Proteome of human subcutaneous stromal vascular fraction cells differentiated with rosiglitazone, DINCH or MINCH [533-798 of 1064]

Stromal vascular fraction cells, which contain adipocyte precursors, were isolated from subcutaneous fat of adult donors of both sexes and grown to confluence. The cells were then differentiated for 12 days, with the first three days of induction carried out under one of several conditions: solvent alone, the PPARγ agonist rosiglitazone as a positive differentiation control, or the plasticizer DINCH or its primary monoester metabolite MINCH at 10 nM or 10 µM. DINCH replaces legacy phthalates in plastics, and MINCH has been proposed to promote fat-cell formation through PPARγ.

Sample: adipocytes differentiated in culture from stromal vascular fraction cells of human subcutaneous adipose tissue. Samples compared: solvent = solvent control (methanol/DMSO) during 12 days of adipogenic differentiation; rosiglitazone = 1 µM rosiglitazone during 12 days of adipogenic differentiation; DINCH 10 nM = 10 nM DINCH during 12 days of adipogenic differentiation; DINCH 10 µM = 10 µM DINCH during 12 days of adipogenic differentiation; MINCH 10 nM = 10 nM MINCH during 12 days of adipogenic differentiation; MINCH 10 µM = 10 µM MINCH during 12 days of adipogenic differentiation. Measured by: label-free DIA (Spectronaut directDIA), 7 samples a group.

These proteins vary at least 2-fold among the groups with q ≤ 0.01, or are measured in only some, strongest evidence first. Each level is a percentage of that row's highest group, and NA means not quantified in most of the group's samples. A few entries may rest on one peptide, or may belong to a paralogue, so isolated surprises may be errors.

gene	accession	solvent	rosiglitazone	DINCH 10 nM	DINCH 10 µM	MINCH 10 nM	MINCH 10 µM
NDUFA4	O00483	26	100	43	45	41	51
PDXK	O00764	41	100	39	39	39	47
G6PD	P11413	40	100	46	47	47	54
MYL12B	O14950	100	28	71	78	76	62
TLN2	Q9Y4G6	42	100	58	57	59	66
PEX14	O75381	39	100	49	46	49	53
SRI	P30626	98	24	92	99	100	85
NDUFB10	O96000	30	100	39	38	37	45
EVA1B	Q9NVM1	91	29	87	90	100	72
PTGES2	Q9H7Z7	40	100	45	44	43	55
FDFT1	P37268	36	100	39	38	37	44
FAHD1	Q6P587	32	100	34	33	35	43
LAMA4	Q16363	43	100	40	44	44	48
TOMM70	O94826	44	100	44	45	46	55
SRSF9	Q13242	100	43	90	91	95	82
MRPL4	Q9BYD3	38	100	43	44	44	52
MPDU1	O75352	38	100	46	47	47	49
MRPL22	Q9NWU5	34	100	46	43	44	46
MRPL24	Q96A35	41	100	52	51	54	63
AOX1	Q06278	38	95	98	98	95	100
PHGDH	O43175	100	35	68	70	70	66
MAGED2	Q9UNF1	100	44	76	77	79	71
DYSF	O75923	100	28	49	52	49	48
TPBG	Q13641	100	35	92	90	79	80
VASN	Q6EMK4	89	40	100	95	93	86
CES1	P23141	34	91	92	89	89	100
GFPT2	O94808	100	34	94	93	86	79
MXRA7	P84157	82	12	93	100	93	66
TMEM256	Q8N2U0	36	100	43	42	39	41
DKK1	O94907	31	57	100	95	87	90
KANK1	Q14678	41	100	45	47	43	52
PHLDB2	Q86SQ0	100	42	81	85	81	80
POLDIP2	Q9Y2S7	36	100	43	40	43	45
MRPL17	Q9NRX2	41	100	46	49	49	64
TXNRD1	Q16881	100	32	73	73	73	69
FECH	P22830	37	100	41	41	43	48
COL2A1	P02458	100	29	69	71	74	77
AHNAK2	Q8IVF2	61	36	93	100	91	78
MRPL9	Q9BYD2	36	100	48	46	44	54
PAWR	Q96IZ0	100	38	96	87	88	79
PDE12	Q6L8Q7	40	100	50	45	49	55
PPP1R12A	O14974	100	44	80	81	85	77
COX7A2	P14406	29	100	35	35	41	49
PYCR1	P32322	100	30	60	65	62	61
DAP3	P51398	37	100	47	45	46	55
LMO7	Q8WWI1	73	40	94	100	96	85
COPZ2	Q9P299	100	45	73	79	80	72
FAHD2A	Q96GK7	46	100	49	50	49	52
PRKACA	P17612	46	100	49	50	51	57
PGP	A6NDG6	40	100	49	44	46	53
MRPS7	Q9Y2R9	36	100	45	46	52	52
ALDH1A1	P00352	41	45	99	100	100	98
HARS2	P49590	34	100	54	46	54	55
ALCAM	Q13740	46	37	100	94	96	81
TSPO	P30536	37	100	41	43	38	45
DNAJA3	Q96EY1	35	100	43	41	44	44
HTRA2	O43464	33	100	42	41	40	45
SEC24D	O94855	100	43	82	84	83	82
CNDP2	Q96KP4	51	100	44	45	45	52
CEMIP	Q8WUJ3	99	34	91	100	96	76
MRPL46	Q9H2W6	35	100	48	49	50	52
SLC43A3	Q8NBI5	89	36	99	97	100	95
TMEM11	P17152	42	100	46	46	43	49
THBS1	P07996	100	29	78	89	79	64
NDRG2	Q9UN36	26	100	48	53	53	50
ABHD11	Q8NFV4	33	100	40	43	50	49
LOX	P28300	100	35	81	74	76	72
C1QBP	Q07021	24	100	38	37	37	41
CISD1	Q9NZ45	36	100	46	49	46	57
NXN	Q6DKJ4	100	40	89	90	87	82
BCAT2	O15382	32	100	49	49	50	64
SLC4A7	Q9Y6M7	100	26	64	66	69	57
GCLC	P48506	46	100	42	43	44	47
COL6A3	P12111	83	41	100	95	100	89
APOOL	Q6UXV4	41	100	58	58	61	64
RHOT1	Q8IXI2	40	100	43	44	45	55
ISOC2	Q96AB3	19	100	24	19	20	25
HACL1	Q9UJ83	38	100	46	36	45	44
NIBAN1	Q9BZQ8	100	36	66	74	73	64
MRPL44	Q9H9J2	42	100	49	50	55	57
NDUFA12	Q9UI09	37	100	41	45	41	55
COX6C	P09669	26	100	36	35	34	48
MRPS6	P82932	17	100	38	35	40	46
NDUFA10	O95299	40	100	47	47	49	50
ARHGEF17	Q96PE2	100	47	82	83	85	83
SYNE3	Q6ZMZ3	39	100	44	41	47	55
TNC	P24821	73	35	93	100	91	75
CD99	P14209	76	23	84	69	100	59
NOMO3	P69849	49	100	53	54	52	58
PRKG1	Q13976	100	38	71	74	72	65
ARHGEF10	O15013	84	43	100	93	94	87
FKBP10	Q96AY3	100	47	89	96	92	90
WIPF1	O43516	97	43	100	100	99	92
MME	P08473	30	100	61	57	57	52
ATP5ME	P56385	31	100	43	45	47	56
NDUFA2	O43678	30	100	43	43	40	45
FDXR	P22570	35	100	48	48	47	50
PDGFRA	P16234	57	42	96	100	99	86
UCHL1	P09936	100	29	46	46	46	42
CYTH3	O43739	84	44	91	91	100	81
PEAK1	Q9H792	97	47	99	100	98	94
MYH10	P35580	100	34	53	55	64	50
AK2	P54819	45	100	55	54	55	65
MRPS34	P82930	41	100	54	51	50	60
CES1P1	Q9UKY3	36	83	93	100	95	89
MTX2	O75431	40	100	45	48	50	50
RAB18	Q9NP72	43	100	46	52	49	54
MRPL16	Q9NX20	39	100	46	45	45	54
MRPS23	Q9Y3D9	38	100	47	48	46	58
IFI16	Q16666	100	39	81	84	87	80
MRPL3	P09001	37	100	50	47	48	60
SCO1	O75880	39	100	44	50	51	58
NDUFA13	Q9P0J0	38	100	42	40	46	48
SLC1A3	P43003	30	100	27	28	28	35
PCOLCE	Q15113	73	35	100	95	95	84
MRPL58	Q14197	31	100	42	40	44	51
HTT	P42858	44	100	48	48	50	52
SLC2A3	P11169	96	46	98	100	92	85
TXN	P10599	85	27	90	83	100	72
PREB	Q9HCU5	48	100	51	49	51	56
NIPSNAP1	Q9BPW8	49	100	47	45	45	53
COL18A1	P39060	100	37	65	68	69	72
HACD2	Q6Y1H2	32	100	39	44	44	44
HMOX1	P09601	36	100	46	41	50	64
MRPL37	Q9BZE1	42	100	49	51	51	59
NES	P48681	100	31	46	47	49	45
SELENOT	P62341	43	100	35	33	40	43
NDUFC2	O95298	38	100	47	49	45	53
TPM1	P09493	100	36	83	84	81	73
MRPS21	P82921	23	100	49	36	39	43
PPA1	Q15181	45	100	51	51	52	59
PKN1	Q16512	100	44	91	92	91	88
BCL10	O95999	94	43	100	95	87	79
MRPS22	P82650	39	100	46	45	51	61
CLPX	O76031	43	100	46	47	51	58
CPOX	P36551	48	100	61	62	63	64
OSBPL1A	Q9BXW6	36	100	43	43	41	50
DEK	P35659	100	49	90	91	87	82
MAP4K5	Q9Y4K4	100	48	82	82	86	74
MRPL1	Q9BYD6	33	100	55	53	51	51
CRIP2	P52943	100	45	82	82	77	74
RMND1	Q9NWS8	37	100	44	41	39	53
ADI1	Q9BV57	43	100	77	73	77	77
OCRL	Q01968	33	100	40	33	33	31
HDGFL2	Q7Z4V5	100	44	92	86	92	77
NUDT1	P36639	91	45	100	99	92	93
HSPE1	P61604	32	100	43	46	46	48
YWHAG	P61981	48	100	49	49	52	54
CACYBP	Q9HB71	44	100	44	45	45	46
HDAC7	Q8WUI4	100	48	100	98	99	90
SLC37A4	O43826	34	100	38	41	39	55
NDUFA5	Q16718	35	100	40	43	49	44
HDLBP	Q00341	100	50	85	85	83	76
C4A	P0C0L4	100	35	59	58	63	55
RCN3	Q96D15	90	31	100	91	89	83
RAB23	Q9ULC3	100	38	67	72	65	55
LPAR1	Q92633	44	34	94	100	88	76
PPP1R9B	Q96SB3	100	39	95	91	85	80
SERPINF1	P36955	35	100	45	45	43	40
SLC44A1	Q8WWI5	50	47	100	91	96	86
TK2	O00142	41	100	50	50	50	62
SLC25A3	Q00325	50	100	53	54	54	65
ACP2	P11117	62	100	52	50	52	60
PHKB	Q93100	41	100	58	53	57	55
SVIL	O95425	51	100	41	41	44	42
PXN	P49023	90	49	95	97	100	91
CALM1	P0DP23	87	11	59	81	100	60
ATP5MJ	P56378	29	100	31	31	37	39
MT-ND4	P03905	41	100	53	55	48	58
BRI3BP	Q8WY22	33	100	61	62	52	59
PPP1R2	P41236	96	36	100	98	94	84
SUPV3L1	Q8IYB8	47	100	45	44	45	53
CYBRD1	Q53TN4	83	43	95	99	100	86
MRPL55	Q7Z7F7	33	100	48	47	49	57
MRPL30	Q8TCC3	33	100	51	45	49	55
SWAP70	Q9UH65	90	49	99	97	100	89
MRPS25	P82663	28	100	41	41	44	47
OXCT1	P55809	38	100	49	50	51	58
PAPSS1	O43252	100	47	90	86	93	79
PMVK	Q15126	50	100	49	48	46	50
TOMM40	O96008	36	100	40	40	40	46
RTN2	O75298	84	42	93	100	89	82
COL6A2	P12110	100	45	88	88	92	90
GPX8	Q8TED1	100	47	79	86	83	82
SEPTIN8	Q92599	100	45	93	94	96	85
DCN	P07585	52	37	100	90	88	74
TPM4	P67936	100	39	96	98	96	85
MTHFS	P49914	43	100	46	45	48	60
MRPL20	Q9BYC9	34	100	51	45	48	49
CTNND1	O60716	100	49	85	84	82	78
GGT5	P36269	59	46	98	100	100	97
PPP1R13L	Q8WUF5	100	44	88	91	88	80
ZFP36L2	P47974	61	34	81	100	73	65
BCS1L	Q9Y276	34	100	44	47	44	56
MYO9B	Q13459	100	47	77	78	79	72
STMN1	P16949	100	45	96	88	92	85
MRPL19	P49406	41	100	53	51	51	64
SYNE1	Q8NF91	100	41	56	60	55	58
TAGLN2	P37802	100	38	90	94	94	83
MRPS9	P82933	31	100	47	50	52	57
SGTB	Q96EQ0	100	45	91	97	98	82
NEXN	Q0ZGT2	60	42	90	96	100	82
MRPL38	Q96DV4	46	100	53	51	58	66
PTMS	P20962	100	29	90	96	92	66
PRRX1	P54821	86	46	100	98	97	81
ATP5MF	P56134	47	100	47	48	51	61
SIRT2	Q8IXJ6	38	100	39	43	43	43
FLNA	P21333	93	44	97	96	100	89
MRC2	Q9UBG0	98	44	100	94	97	87
FADS2	O95864	36	100	57	52	54	60
MFN2	O95140	43	100	47	50	49	55
NDUFA9	Q16795	49	100	53	55	52	62
FAR1	Q8WVX9	36	100	34	35	35	48
SYNGR2	O43760	38	100	40	40	41	49
MYH9	P35579	100	38	61	61	70	60
RDH10	Q8IZV5	100	91	52	50	45	47
MRPS33	Q9Y291	35	100	46	48	51	53
BPNT2	Q9NX62	37	100	42	41	41	54
CNN1	P51911	100	37	73	76	71	72
H1-1	Q02539	64	38	100	88	79	63
JTB	O76095	32	100	79	74	65	61
MYL6B	P14649	100	21	67	82	100	59
AUP1	Q9Y679	47	100	60	57	58	63
TUBB	P07437	100	45	78	76	70	74
NLRX1	Q86UT6	42	100	44	43	47	52
NDUFS5	O43920	42	100	51	51	53	54
SEPTIN5	Q99719	100	34	50	54	47	47
MRPL33	O75394	40	100	53	55	48	61
SIPA1	Q96FS4	100	43	91	89	86	83
CLPP	Q16740	41	100	51	51	47	50
STK39	Q9UEW8	48	100	58	56	60	59
PLPP3	O14495	72	47	100	96	99	91
TMEM119	Q4V9L6	71	37	95	100	97	84
CSF1R	P07333	87	43	89	90	100	94
CUTC	Q9NTM9	28	100	55	60	43	56
TES	Q9UGI8	97	47	97	100	98	96
PPP1R14B	Q96C90	100	36	80	80	86	61
MTPN	P58546	91	33	82	88	100	79
MRPS5	P82675	34	100	47	50	46	50
GRHPR	Q9UBQ7	46	100	48	52	49	57
PNPT1	Q8TCS8	47	100	49	50	53	66
EXD2	Q9NVH0	33	100	49	45	44	46
DUSP23	Q9BVJ7	40	79	97	100	93	87
MRPS31	Q92665	44	100	54	53	53	59
ATP1B1	P05026	60	43	100	97	100	84
EFNB1	P98172	54	100	49	50	50	51
MIX23	Q4VC31	40	100	60	60	54	59
PDLIM2	Q96JY6	100	44	88	88	92	85
PAK1	Q13153	100	39	61	65	59	50
CNRIP1	Q96F85	35	100	62	60	49	42
GREM1	O60565	90	21	100	100	76	75
NDUFB5	O43674	37	100	48	46	47	51
IGF2BP2	Q9Y6M1	80	50	100	97	90	83
ELOVL1	Q9BW60	29	100	49	47	45	40
LRRFIP1	Q32MZ4	99	48	100	98	97	87
SMPD1	P17405	100	38	82	84	86	79
CYGB	Q8WWM9	100	47	72	77	74	66
JCAD	Q9P266	100	40	63	65	60	59
CSRP2	Q16527	100	41	86	86	83	80
MPG	P29372	100	47	97	97	88	87
P3H4	Q92791	100	46	77	83	79	75
PPP2CA	P67775	38	100	87	67	61	59
DNAJC1	Q96KC8	100	48	90	90	89	81
GFPT1	Q06210	58	100	49	49	49	54
ERH	P84090	85	20	100	100	93	73
DNAJB4	Q9UDY4	56	49	100	98	97	90